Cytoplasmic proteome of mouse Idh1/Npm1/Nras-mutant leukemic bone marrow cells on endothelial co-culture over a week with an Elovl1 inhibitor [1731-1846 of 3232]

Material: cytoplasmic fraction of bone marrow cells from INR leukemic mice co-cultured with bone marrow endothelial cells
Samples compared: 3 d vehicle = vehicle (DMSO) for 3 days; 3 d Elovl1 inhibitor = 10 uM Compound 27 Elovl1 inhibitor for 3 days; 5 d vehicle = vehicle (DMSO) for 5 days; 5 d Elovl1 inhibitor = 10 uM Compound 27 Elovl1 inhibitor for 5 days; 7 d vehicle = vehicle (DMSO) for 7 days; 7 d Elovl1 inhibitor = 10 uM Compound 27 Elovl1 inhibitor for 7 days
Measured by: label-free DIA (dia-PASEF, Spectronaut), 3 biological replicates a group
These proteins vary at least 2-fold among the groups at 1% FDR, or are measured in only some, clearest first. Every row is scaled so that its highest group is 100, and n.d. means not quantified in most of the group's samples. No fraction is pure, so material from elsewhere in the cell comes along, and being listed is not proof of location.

Ribose-5-phosphate isomerase (Rpia): 3 d vehicle = 86, 3 d Elovl1 inhibitor = 74, 5 d vehicle = 100, 5 d Elovl1 inhibitor = 63, 7 d vehicle = 96, 7 d Elovl1 inhibitor = 50; Ribosome biogenesis protein NOP53 (Nop53): 3 d vehicle = 97, 3 d Elovl1 inhibitor = 100, 5 d vehicle = 50, 5 d Elovl1 inhibitor = 57, 7 d vehicle = 35, 7 d Elovl1 inhibitor = 38; Protein CUSTOS (Custos): 3 d vehicle = 100, 3 d Elovl1 inhibitor = 88, 5 d vehicle = 70, 5 d Elovl1 inhibitor = 62, 7 d vehicle = 44, 7 d Elovl1 inhibitor = 37; Protein Jumonji (Jarid2): 3 d vehicle = 100, 3 d Elovl1 inhibitor = 74, 5 d vehicle = 49, 5 d Elovl1 inhibitor = 48, 7 d vehicle = 28, 7 d Elovl1 inhibitor = 33; DNA ligase 3 (Lig3): 3 d vehicle = 100, 3 d Elovl1 inhibitor = 74, 5 d vehicle = 58, 5 d Elovl1 inhibitor = 42, 7 d vehicle = 38, 7 d Elovl1 inhibitor = 42; DNA-binding protein RFX7 (Rfx7): 3 d vehicle = 100, 3 d Elovl1 inhibitor = 89, 5 d vehicle = 66, 5 d Elovl1 inhibitor = 45, 7 d vehicle = 30, 7 d Elovl1 inhibitor = 28; RAS protein activator like-3 (Rasal3): 3 d vehicle = 79, 3 d Elovl1 inhibitor = 100, 5 d vehicle = 48, 5 d Elovl1 inhibitor = 96, 7 d vehicle = 56, 7 d Elovl1 inhibitor = 64; Poly(A) polymerase alpha (Papola): 3 d vehicle = 100, 3 d Elovl1 inhibitor = 84, 5 d vehicle = 83, 5 d Elovl1 inhibitor = 60, 7 d vehicle = 67, 7 d Elovl1 inhibitor = 49; NADH dehydrogenase [ubiquinone] 1 beta subcomplex subunit 8, mitochondrial (Ndufb8): 3 d vehicle = 30, 3 d Elovl1 inhibitor = 65, 5 d vehicle = 21, 5 d Elovl1 inhibitor = 38, 7 d vehicle = 18, 7 d Elovl1 inhibitor = 100; Chromodomain-helicase-DNA-binding protein 1-like (Chd1l): 3 d vehicle = 100, 3 d Elovl1 inhibitor = 75, 5 d vehicle = 62, 5 d Elovl1 inhibitor = 50, 7 d vehicle = 58, 7 d Elovl1 inhibitor = 37.
SAM domain-containing protein SAMSN-1 (Samsn1): 3 d vehicle = 87, 3 d Elovl1 inhibitor = 100, 5 d vehicle = 96, 5 d Elovl1 inhibitor = 85, 7 d vehicle = 83, 7 d Elovl1 inhibitor = 45; Phosphomannomutase 2 (Pmm2): 3 d vehicle = 55, 3 d Elovl1 inhibitor = 48, 5 d vehicle = 68, 5 d Elovl1 inhibitor = 81, 7 d vehicle = 93, 7 d Elovl1 inhibitor = 100; Guanylate-binding protein 6 (Gbp6): 3 d vehicle = 25, 3 d Elovl1 inhibitor = 32, 5 d vehicle = 34, 5 d Elovl1 inhibitor = 83, 7 d vehicle = 52, 7 d Elovl1 inhibitor = 100; Tyrosine-protein kinase Lyn (Lyn): 3 d vehicle = 42, 3 d Elovl1 inhibitor = 55, 5 d vehicle = 67, 5 d Elovl1 inhibitor = 88, 7 d vehicle = 83, 7 d Elovl1 inhibitor = 100; Dynamin-2 (Dnm2): 3 d vehicle = 53, 3 d Elovl1 inhibitor = 45, 5 d vehicle = 75, 5 d Elovl1 inhibitor = 65, 7 d vehicle = 100, 7 d Elovl1 inhibitor = 84; Annexin A3 (Anxa3): 3 d vehicle = 55, 3 d Elovl1 inhibitor = 48, 5 d vehicle = 80, 5 d Elovl1 inhibitor = 72, 7 d vehicle = 100, 7 d Elovl1 inhibitor = 74; Alcohol dehydrogenase class-3 (Adh5): 3 d vehicle = 54, 3 d Elovl1 inhibitor = 46, 5 d vehicle = 71, 5 d Elovl1 inhibitor = 64, 7 d vehicle = 100, 7 d Elovl1 inhibitor = 96; Non-selective voltage-gated ion channel VDAC1 (Vdac1): 3 d vehicle = 18, 3 d Elovl1 inhibitor = 57, 5 d vehicle = 22, 5 d Elovl1 inhibitor = 38, 7 d vehicle = 23, 7 d Elovl1 inhibitor = 100; Ras-related protein Rab-7b (Rab7b): 3 d vehicle = 31, 3 d Elovl1 inhibitor = 49, 5 d vehicle = 40, 5 d Elovl1 inhibitor = 74, 7 d vehicle = 61, 7 d Elovl1 inhibitor = 100; NmrA-like family domain-containing protein 1 (Nmral1): 3 d vehicle = 100, 3 d Elovl1 inhibitor = 78, 5 d vehicle = 76, 5 d Elovl1 inhibitor = 60, 7 d vehicle = 66, 7 d Elovl1 inhibitor = 47.
E3 ubiquitin-protein ligase SHPRH (Shprh): 3 d vehicle = 82, 3 d Elovl1 inhibitor = 100, 5 d vehicle = 45, 5 d Elovl1 inhibitor = 44, 7 d vehicle = 40, 7 d Elovl1 inhibitor = 32; Nuclear speckle splicing regulatory protein 1 (Nsrp1): 3 d vehicle = 100, 3 d Elovl1 inhibitor = 88, 5 d vehicle = 72, 5 d Elovl1 inhibitor = 63, 7 d vehicle = 52, 7 d Elovl1 inhibitor = 37; NADH dehydrogenase [ubiquinone] 1 beta subcomplex subunit 6 (Ndufb6): 3 d vehicle = 29, 3 d Elovl1 inhibitor = 39, 5 d vehicle = 25, 5 d Elovl1 inhibitor = 35, 7 d vehicle = 13, 7 d Elovl1 inhibitor = 100; Protein FAM151B (Fam151b): 3 d vehicle = 59, 3 d Elovl1 inhibitor = 40, 5 d vehicle = 87, 5 d Elovl1 inhibitor = 65, 7 d vehicle = 100, 7 d Elovl1 inhibitor = 91; Large neutral amino acids transporter small subunit 1 (Slc7a5): 3 d vehicle = 79, 3 d Elovl1 inhibitor = 87, 5 d vehicle = 100, 5 d Elovl1 inhibitor = 65, 7 d vehicle = 66, 7 d Elovl1 inhibitor = 35; N(6)-adenosine-methyltransferase non-catalytic subunit METTL14 (Mettl14): 3 d vehicle = 100, 3 d Elovl1 inhibitor = 84, 5 d vehicle = 62, 5 d Elovl1 inhibitor = 53, 7 d vehicle = 58, 7 d Elovl1 inhibitor = 41; Serine/threonine-protein kinase tousled-like 2 (Tlk2): 3 d vehicle = 100, 3 d Elovl1 inhibitor = 80, 5 d vehicle = 83, 5 d Elovl1 inhibitor = 62, 7 d vehicle = 71, 7 d Elovl1 inhibitor = 36; Histone-lysine N-methyltransferase 2D (Kmt2d): 3 d vehicle = 100, 3 d Elovl1 inhibitor = 79, 5 d vehicle = 75, 5 d Elovl1 inhibitor = 58, 7 d vehicle = 47, 7 d Elovl1 inhibitor = 40; Kinesin-like protein KIF3A (Kif3a): 3 d vehicle = 44, 3 d Elovl1 inhibitor = 47, 5 d vehicle = 55, 5 d Elovl1 inhibitor = 78, 7 d vehicle = 71, 7 d Elovl1 inhibitor = 100; Pinin (Pnn): 3 d vehicle = 100, 3 d Elovl1 inhibitor = 94, 5 d vehicle = 83, 5 d Elovl1 inhibitor = 58, 7 d vehicle = 61, 7 d Elovl1 inhibitor = 43.
GrpE protein homolog 1, mitochondrial (Grpel1): 3 d vehicle = 41, 3 d Elovl1 inhibitor = 56, 5 d vehicle = 100, 5 d Elovl1 inhibitor = 86, 7 d vehicle = 74, 7 d Elovl1 inhibitor = 46; 2-iminobutanoate/2-iminopropanoate deaminase (Rida): 3 d vehicle = 58, 3 d Elovl1 inhibitor = 38, 5 d vehicle = 67, 5 d Elovl1 inhibitor = 57, 7 d vehicle = 100, 7 d Elovl1 inhibitor = 84; Cilia- and flagella-associated protein 298 (Cfap298): 3 d vehicle = 100, 3 d Elovl1 inhibitor = 90, 5 d vehicle = 81, 5 d Elovl1 inhibitor = 55, 7 d vehicle = 58, 7 d Elovl1 inhibitor = 36; Folliculin (Flcn): 3 d vehicle = 45, 3 d Elovl1 inhibitor = 55, 5 d vehicle = 44, 5 d Elovl1 inhibitor = 86, 7 d vehicle = 66, 7 d Elovl1 inhibitor = 100; Ras-related GTP-binding protein C (Rragc): 3 d vehicle = 46, 3 d Elovl1 inhibitor = 54, 5 d vehicle = 57, 5 d Elovl1 inhibitor = 84, 7 d vehicle = 84, 7 d Elovl1 inhibitor = 100; TAF6-like RNA polymerase II p300/CBP-associated factor-associated factor 65 kDa subunit 6L (Taf6l): 3 d vehicle = 100, 3 d Elovl1 inhibitor = 90, 5 d vehicle = 79, 5 d Elovl1 inhibitor = 53, 7 d vehicle = 58, 7 d Elovl1 inhibitor = 42; G1/S-specific cyclin-D1 (Ccnd1): 3 d vehicle = 49, 3 d Elovl1 inhibitor = 100, 5 d vehicle = 17, 5 d Elovl1 inhibitor = 71, 7 d vehicle = n.d., 7 d Elovl1 inhibitor = 46; Tudor domain-containing protein 7 (Tdrd7): 3 d vehicle = 47, 3 d Elovl1 inhibitor = 51, 5 d vehicle = 60, 5 d Elovl1 inhibitor = 81, 7 d vehicle = 77, 7 d Elovl1 inhibitor = 100; Sodium channel modifier 1 (Scnm1): 3 d vehicle = 100, 3 d Elovl1 inhibitor = 69, 5 d vehicle = 87, 5 d Elovl1 inhibitor = 48, 7 d vehicle = 54, 7 d Elovl1 inhibitor = 36; Peptidyl-prolyl cis-trans isomerase C (Ppic): 3 d vehicle = 48, 3 d Elovl1 inhibitor = 67, 5 d vehicle = 46, 5 d Elovl1 inhibitor = 100, 7 d vehicle = 38, 7 d Elovl1 inhibitor = 88.
Nuclear transcription factor Y subunit alpha (Nfya): 3 d vehicle = 100, 3 d Elovl1 inhibitor = 61, 5 d vehicle = 52, 5 d Elovl1 inhibitor = 47, 7 d vehicle = 33, 7 d Elovl1 inhibitor = 38; BRCA1-A complex subunit RAP80 (Uimc1): 3 d vehicle = 100, 3 d Elovl1 inhibitor = 85, 5 d vehicle = 78, 5 d Elovl1 inhibitor = 48, 7 d vehicle = 62, 7 d Elovl1 inhibitor = 38; Serine/threonine-protein kinase 10 (Stk10): 3 d vehicle = 49, 3 d Elovl1 inhibitor = 61, 5 d vehicle = 48, 5 d Elovl1 inhibitor = 100, 7 d vehicle = 84, 7 d Elovl1 inhibitor = 98; Hepatocyte growth factor receptor (Met): 3 d vehicle = 34, 3 d Elovl1 inhibitor = 53, 5 d vehicle = 81, 5 d Elovl1 inhibitor = 100, 7 d vehicle = 94, 7 d Elovl1 inhibitor = 95; DDB1- and CUL4-associated factor 15 (Dcaf15): 3 d vehicle = 100, 3 d Elovl1 inhibitor = 93, 5 d vehicle = 45, 5 d Elovl1 inhibitor = 56, 7 d vehicle = 31, 7 d Elovl1 inhibitor = 36; sn-1-specific diacylglycerol lipase ABHD11 (Abhd11): 3 d vehicle = 40, 3 d Elovl1 inhibitor = 56, 5 d vehicle = 100, 5 d Elovl1 inhibitor = 87, 7 d vehicle = 76, 7 d Elovl1 inhibitor = 47; High mobility group nucleosome-binding domain-containing protein 5 (Hmgn5): 3 d vehicle = 83, 3 d Elovl1 inhibitor = 100, 5 d vehicle = 69, 5 d Elovl1 inhibitor = 58, 7 d vehicle = 37, 7 d Elovl1 inhibitor = 36; Aquaporin-1 (Aqp1): 3 d vehicle = 56, 3 d Elovl1 inhibitor = 100, 5 d vehicle = 35, 5 d Elovl1 inhibitor = 77, 7 d vehicle = 30, 7 d Elovl1 inhibitor = 59; Chromodomain-helicase-DNA-binding protein 6 (Chd6): 3 d vehicle = 100, 3 d Elovl1 inhibitor = 97, 5 d vehicle = 59, 5 d Elovl1 inhibitor = 42, 7 d vehicle = 31, 7 d Elovl1 inhibitor = n.d.; Fanconi anemia core complex-associated protein 20 (Faap20): 3 d vehicle = 100, 3 d Elovl1 inhibitor = 69, 5 d vehicle = 54, 5 d Elovl1 inhibitor = 40, 7 d vehicle = 23, 7 d Elovl1 inhibitor = n.d..
Nuclear cap-binding protein subunit 1 (Ncbp1): 3 d vehicle = 100, 3 d Elovl1 inhibitor = 95, 5 d vehicle = 86, 5 d Elovl1 inhibitor = 63, 7 d vehicle = 69, 7 d Elovl1 inhibitor = 47; Splicing factor 3B subunit 3 (Sf3b3): 3 d vehicle = 100, 3 d Elovl1 inhibitor = 88, 5 d vehicle = 85, 5 d Elovl1 inhibitor = 59, 7 d vehicle = 64, 7 d Elovl1 inhibitor = 43; Palmitoyl-protein thioesterase 1 (Ppt1): 3 d vehicle = 33, 3 d Elovl1 inhibitor = 53, 5 d vehicle = 64, 5 d Elovl1 inhibitor = 78, 7 d vehicle = 80, 7 d Elovl1 inhibitor = 100; Cordon-bleu protein-like 1 (Cobll1): 3 d vehicle = 100, 3 d Elovl1 inhibitor = 75, 5 d vehicle = 76, 5 d Elovl1 inhibitor = 68, 7 d vehicle = 65, 7 d Elovl1 inhibitor = 47; 2-hydroxyacyl-CoA lyase 1 (Hacl1): 3 d vehicle = 55, 3 d Elovl1 inhibitor = 45, 5 d vehicle = 92, 5 d Elovl1 inhibitor = 45, 7 d vehicle = 100, 7 d Elovl1 inhibitor = 45; Mini-chromosome maintenance complex-binding protein (Mcmbp): 3 d vehicle = 100, 3 d Elovl1 inhibitor = 98, 5 d vehicle = 71, 5 d Elovl1 inhibitor = 63, 7 d vehicle = 53, 7 d Elovl1 inhibitor = 44; Microprocessor complex subunit DGCR8 (Dgcr8): 3 d vehicle = 100, 3 d Elovl1 inhibitor = 82, 5 d vehicle = 72, 5 d Elovl1 inhibitor = 57, 7 d vehicle = 54, 7 d Elovl1 inhibitor = 38; Ras-related protein Rab-3D (Rab3d): 3 d vehicle = 47, 3 d Elovl1 inhibitor = 41, 5 d vehicle = 61, 5 d Elovl1 inhibitor = 50, 7 d vehicle = 100, 7 d Elovl1 inhibitor = 89; Protein numb homolog (Numb): 3 d vehicle = 47, 3 d Elovl1 inhibitor = 62, 5 d vehicle = 44, 5 d Elovl1 inhibitor = 77, 7 d vehicle = 65, 7 d Elovl1 inhibitor = 100; Procollagen-lysine,2-oxoglutarate 5-dioxygenase 2 (Plod2): 3 d vehicle = 49, 3 d Elovl1 inhibitor = 72, 5 d vehicle = 48, 5 d Elovl1 inhibitor = 100, 7 d vehicle = 38, 7 d Elovl1 inhibitor = 92.
Adenine DNA glycosylase (Mutyh): 3 d vehicle = 100, 3 d Elovl1 inhibitor = 70, 5 d vehicle = 66, 5 d Elovl1 inhibitor = 36, 7 d vehicle = 42, 7 d Elovl1 inhibitor = n.d.; Ubiquitin carboxyl-terminal hydrolase 10 (Usp10): 3 d vehicle = 100, 3 d Elovl1 inhibitor = 91, 5 d vehicle = 79, 5 d Elovl1 inhibitor = 67, 7 d vehicle = 62, 7 d Elovl1 inhibitor = 47; Nucleoside diphosphate kinase, mitochondrial (Nme4): 3 d vehicle = 42, 3 d Elovl1 inhibitor = 82, 5 d vehicle = 75, 5 d Elovl1 inhibitor = 100, 7 d vehicle = 43, 7 d Elovl1 inhibitor = 48; GTP-binding protein 4 (Gtpbp4): 3 d vehicle = 91, 3 d Elovl1 inhibitor = 100, 5 d vehicle = 62, 5 d Elovl1 inhibitor = 53, 7 d vehicle = 62, 7 d Elovl1 inhibitor = 45; Thioredoxin-like protein 4A (Txnl4a): 3 d vehicle = 99, 3 d Elovl1 inhibitor = 100, 5 d vehicle = 68, 5 d Elovl1 inhibitor = 49, 7 d vehicle = 66, 7 d Elovl1 inhibitor = 42; Transcription factor Sp3 (Sp3): 3 d vehicle = 100, 3 d Elovl1 inhibitor = 81, 5 d vehicle = 50, 5 d Elovl1 inhibitor = 54, 7 d vehicle = 42, 7 d Elovl1 inhibitor = 38; Endonuclease 8-like 3 (Neil3): 3 d vehicle = 100, 3 d Elovl1 inhibitor = 61, 5 d vehicle = 51, 5 d Elovl1 inhibitor = 47, 7 d vehicle = 34, 7 d Elovl1 inhibitor = n.d.; Zinc finger CCHC domain-containing protein 8 (Zcchc8): 3 d vehicle = 100, 3 d Elovl1 inhibitor = 74, 5 d vehicle = 97, 5 d Elovl1 inhibitor = 48, 7 d vehicle = 87, 7 d Elovl1 inhibitor = 45; Helicase ARIP4 (Rad54l2): 3 d vehicle = 100, 3 d Elovl1 inhibitor = 73, 5 d vehicle = 78, 5 d Elovl1 inhibitor = 50, 7 d vehicle = 60, 7 d Elovl1 inhibitor = 42; Activity-dependent neuroprotector homeobox protein (Adnp): 3 d vehicle = 100, 3 d Elovl1 inhibitor = 85, 5 d vehicle = 53, 5 d Elovl1 inhibitor = 49, 7 d vehicle = 37, 7 d Elovl1 inhibitor = 39.
Cyclin-dependent kinase 12 (Cdk12): 3 d vehicle = 100, 3 d Elovl1 inhibitor = 84, 5 d vehicle = 68, 5 d Elovl1 inhibitor = 55, 7 d vehicle = 55, 7 d Elovl1 inhibitor = 37; High mobility group protein B3 (Hmgb3): 3 d vehicle = 100, 3 d Elovl1 inhibitor = 53, 5 d vehicle = 69, 5 d Elovl1 inhibitor = 34, 7 d vehicle = 42, 7 d Elovl1 inhibitor = 25; Complement C1q subcomponent subunit B (C1qb): 3 d vehicle = 18, 3 d Elovl1 inhibitor = 38, 5 d vehicle = 21, 5 d Elovl1 inhibitor = 59, 7 d vehicle = 24, 7 d Elovl1 inhibitor = 100; Origin recognition complex subunit 2 (Orc2): 3 d vehicle = 92, 3 d Elovl1 inhibitor = 100, 5 d vehicle = 64, 5 d Elovl1 inhibitor = 71, 7 d vehicle = 42, 7 d Elovl1 inhibitor = 37; Nucleolar complex protein 3 homolog (Noc3l): 3 d vehicle = 95, 3 d Elovl1 inhibitor = 100, 5 d vehicle = 53, 5 d Elovl1 inhibitor = 47, 7 d vehicle = 39, 7 d Elovl1 inhibitor = 37; Transmembrane protein 14C (Tmem14c): 3 d vehicle = 34, 3 d Elovl1 inhibitor = 49, 5 d vehicle = 18, 5 d Elovl1 inhibitor = 31, 7 d vehicle = 18, 7 d Elovl1 inhibitor = 100; Tripartite motif-containing protein 3 (Trim3): 3 d vehicle = 39, 3 d Elovl1 inhibitor = 45, 5 d vehicle = 54, 5 d Elovl1 inhibitor = 74, 7 d vehicle = 68, 7 d Elovl1 inhibitor = 100; General transcription factor IIH subunit 3 (Gtf2h3): 3 d vehicle = 94, 3 d Elovl1 inhibitor = 100, 5 d vehicle = 70, 5 d Elovl1 inhibitor = 52, 7 d vehicle = 51, 7 d Elovl1 inhibitor = 37; BUD13 homolog (Bud13): 3 d vehicle = 100, 3 d Elovl1 inhibitor = 88, 5 d vehicle = 79, 5 d Elovl1 inhibitor = 48, 7 d vehicle = 66, 7 d Elovl1 inhibitor = 40; Caveolae-associated protein 3 (Cavin3): 3 d vehicle = 41, 3 d Elovl1 inhibitor = 70, 5 d vehicle = 48, 5 d Elovl1 inhibitor = 100, 7 d vehicle = 44, 7 d Elovl1 inhibitor = 83.
Cytokine-like nuclear factor N-PAC (Glyr1): 3 d vehicle = 97, 3 d Elovl1 inhibitor = 100, 5 d vehicle = 61, 5 d Elovl1 inhibitor = 48, 7 d vehicle = 40, 7 d Elovl1 inhibitor = 38; Cytochrome c oxidase assembly factor 3 homolog, mitochondrial (Coa3): 3 d vehicle = 35, 3 d Elovl1 inhibitor = 86, 5 d vehicle = 29, 5 d Elovl1 inhibitor = 44, 7 d vehicle = 18, 7 d Elovl1 inhibitor = 100; Protein KRI1 homolog (Kri1): 3 d vehicle = 98, 3 d Elovl1 inhibitor = 100, 5 d vehicle = 70, 5 d Elovl1 inhibitor = 57, 7 d vehicle = 58, 7 d Elovl1 inhibitor = 35; Mitotic checkpoint serine/threonine-protein kinase BUB1 (Bub1): 3 d vehicle = 86, 3 d Elovl1 inhibitor = 100, 5 d vehicle = 56, 5 d Elovl1 inhibitor = 62, 7 d vehicle = 42, 7 d Elovl1 inhibitor = 40; Proline-rich protein 5-like (Prr5l): 3 d vehicle = n.d., 3 d Elovl1 inhibitor = 32, 5 d vehicle = 54, 5 d Elovl1 inhibitor = 73, 7 d vehicle = 100, 7 d Elovl1 inhibitor = 87; Heterogeneous nuclear ribonucleoprotein M (Hnrnpm): 3 d vehicle = 100, 3 d Elovl1 inhibitor = 68, 5 d vehicle = 54, 5 d Elovl1 inhibitor = 35, 7 d vehicle = 49, 7 d Elovl1 inhibitor = 41; Epithelial-stromal interaction protein 1 (Epsti1): 3 d vehicle = 100, 3 d Elovl1 inhibitor = 85, 5 d vehicle = 50, 5 d Elovl1 inhibitor = 60, 7 d vehicle = 47, 7 d Elovl1 inhibitor = 48; V-type immunoglobulin domain-containing suppressor of T-cell activation (Vsir): 3 d vehicle = 40, 3 d Elovl1 inhibitor = 47, 5 d vehicle = 73, 5 d Elovl1 inhibitor = 74, 7 d vehicle = 100, 7 d Elovl1 inhibitor = 100; Gem-associated protein 8 (Gemin8): 3 d vehicle = 100, 3 d Elovl1 inhibitor = 79, 5 d vehicle = 70, 5 d Elovl1 inhibitor = 60, 7 d vehicle = 62, 7 d Elovl1 inhibitor = 34; ATP-dependent 6-phosphofructokinase, liver type (Pfkl): 3 d vehicle = 48, 3 d Elovl1 inhibitor = 49, 5 d vehicle = 73, 5 d Elovl1 inhibitor = 70, 7 d vehicle = 100, 7 d Elovl1 inhibitor = 85.
Rap guanine nucleotide exchange factor 3 (Rapgef3): 3 d vehicle = 48, 3 d Elovl1 inhibitor = 38, 5 d vehicle = 36, 5 d Elovl1 inhibitor = 43, 7 d vehicle = 61, 7 d Elovl1 inhibitor = 100; p21-activated protein kinase-interacting protein 1 (Pak1ip1): 3 d vehicle = 100, 3 d Elovl1 inhibitor = 99, 5 d vehicle = 80, 5 d Elovl1 inhibitor = 56, 7 d vehicle = 62, 7 d Elovl1 inhibitor = 44; Zinc finger CCCH domain-containing protein 18 (Zc3h18): 3 d vehicle = 100, 3 d Elovl1 inhibitor = 90, 5 d vehicle = 81, 5 d Elovl1 inhibitor = 60, 7 d vehicle = 65, 7 d Elovl1 inhibitor = 44; Sideroflexin-2 (Sfxn2): 3 d vehicle = 53, 3 d Elovl1 inhibitor = 92, 5 d vehicle = 27, 5 d Elovl1 inhibitor = 43, 7 d vehicle = 18, 7 d Elovl1 inhibitor = 100; Membrane-associated guanylate kinase, WW and PDZ domain-containing protein 1 (Magi1): 3 d vehicle = 79, 3 d Elovl1 inhibitor = 100, 5 d vehicle = 37, 5 d Elovl1 inhibitor = 79, 7 d vehicle = 30, 7 d Elovl1 inhibitor = 64; Plasma alpha-L-fucosidase (Fuca2): 3 d vehicle = 84, 3 d Elovl1 inhibitor = 97, 5 d vehicle = 100, 5 d Elovl1 inhibitor = 77, 7 d vehicle = 70, 7 d Elovl1 inhibitor = 43; Actin-binding protein WASF2 (Wasf2): 3 d vehicle = 59, 3 d Elovl1 inhibitor = 43, 5 d vehicle = 67, 5 d Elovl1 inhibitor = 75, 7 d vehicle = 91, 7 d Elovl1 inhibitor = 100; Suppressor of tumorigenicity 14 protein homolog (St14): 3 d vehicle = 95, 3 d Elovl1 inhibitor = 86, 5 d vehicle = 100, 5 d Elovl1 inhibitor = 59, 7 d vehicle = 68, 7 d Elovl1 inhibitor = 40; BRCA1-A complex subunit Abraxas 1 (Abraxas1): 3 d vehicle = 100, 3 d Elovl1 inhibitor = 88, 5 d vehicle = 83, 5 d Elovl1 inhibitor = 42, 7 d vehicle = 67, 7 d Elovl1 inhibitor = 40; Chromodomain-helicase-DNA-binding protein 4 (Chd4): 3 d vehicle = 93, 3 d Elovl1 inhibitor = 100, 5 d vehicle = 54, 5 d Elovl1 inhibitor = 51, 7 d vehicle = 39, 7 d Elovl1 inhibitor = 46.
Bromodomain-containing protein 4 (Brd4): 3 d vehicle = 100, 3 d Elovl1 inhibitor = 94, 5 d vehicle = 61, 5 d Elovl1 inhibitor = 55, 7 d vehicle = 56, 7 d Elovl1 inhibitor = 45; Formylglycine-generating enzyme (Sumf1): 3 d vehicle = 36, 3 d Elovl1 inhibitor = 68, 5 d vehicle = 54, 5 d Elovl1 inhibitor = 84, 7 d vehicle = 44, 7 d Elovl1 inhibitor = 100; TATA box-binding protein-associated factor RNA polymerase I subunit C (Taf1c): 3 d vehicle = 100, 3 d Elovl1 inhibitor = 97, 5 d vehicle = 70, 5 d Elovl1 inhibitor = 50, 7 d vehicle = 43, 7 d Elovl1 inhibitor = 40; Zinc transporter ZIP10 (Slc39a10): 3 d vehicle = 100, 3 d Elovl1 inhibitor = 76, 5 d vehicle = 85, 5 d Elovl1 inhibitor = 53, 7 d vehicle = 51, 7 d Elovl1 inhibitor = 42; Legumain (Lgmn): 3 d vehicle = 38, 3 d Elovl1 inhibitor = 46, 5 d vehicle = 47, 5 d Elovl1 inhibitor = 84, 7 d vehicle = 51, 7 d Elovl1 inhibitor = 100; Protein-tyrosine sulfotransferase 2 (Tpst2): 3 d vehicle = 31, 3 d Elovl1 inhibitor = 44, 5 d vehicle = 53, 5 d Elovl1 inhibitor = 59, 7 d vehicle = 82, 7 d Elovl1 inhibitor = 100; DENN domain-containing protein 4B (Dennd4b): 3 d vehicle = 49, 3 d Elovl1 inhibitor = 48, 5 d vehicle = 64, 5 d Elovl1 inhibitor = 81, 7 d vehicle = 90, 7 d Elovl1 inhibitor = 100; Crooked neck-like protein 1 (Crnkl1): 3 d vehicle = 98, 3 d Elovl1 inhibitor = 100, 5 d vehicle = 69, 5 d Elovl1 inhibitor = 56, 7 d vehicle = 50, 7 d Elovl1 inhibitor = 44; GDP-D-glucose phosphorylase 1 (Gdpgp1): 3 d vehicle = 53, 3 d Elovl1 inhibitor = 46, 5 d vehicle = 63, 5 d Elovl1 inhibitor = 68, 7 d vehicle = 89, 7 d Elovl1 inhibitor = 100; SAGA-associated factor 29 (Sgf29): 3 d vehicle = 100, 3 d Elovl1 inhibitor = 89, 5 d vehicle = 70, 5 d Elovl1 inhibitor = 54, 7 d vehicle = 58, 7 d Elovl1 inhibitor = 43.
Killer cell lectin-like receptor 2 (Klra2): 3 d vehicle = n.d., 3 d Elovl1 inhibitor = n.d., 5 d vehicle = 19, 5 d Elovl1 inhibitor = 28, 7 d vehicle = 79, 7 d Elovl1 inhibitor = 100; Centrosomal protein of 76 kDa (Cep76): 3 d vehicle = 100, 3 d Elovl1 inhibitor = 86, 5 d vehicle = 72, 5 d Elovl1 inhibitor = 60, 7 d vehicle = 53, 7 d Elovl1 inhibitor = 40; eEF1A lysine and N-terminal methyltransferase (Mettl13): 3 d vehicle = 100, 3 d Elovl1 inhibitor = 87, 5 d vehicle = 80, 5 d Elovl1 inhibitor = 63, 7 d vehicle = 61, 7 d Elovl1 inhibitor = 46; Trifunctional purine biosynthetic protein adenosine-3 (Gart): 3 d vehicle = 100, 3 d Elovl1 inhibitor = 84, 5 d vehicle = 84, 5 d Elovl1 inhibitor = 68, 7 d vehicle = 70, 7 d Elovl1 inhibitor = 48; Protein lin-54 homolog (Lin54): 3 d vehicle = 100, 3 d Elovl1 inhibitor = 79, 5 d vehicle = 76, 5 d Elovl1 inhibitor = 52, 7 d vehicle = 38, 7 d Elovl1 inhibitor = 34; Platelet-activating factor acetylhydrolase IB subunit alpha2 (Pafah1b2): 3 d vehicle = 53, 3 d Elovl1 inhibitor = 49, 5 d vehicle = 64, 5 d Elovl1 inhibitor = 74, 7 d vehicle = 84, 7 d Elovl1 inhibitor = 100.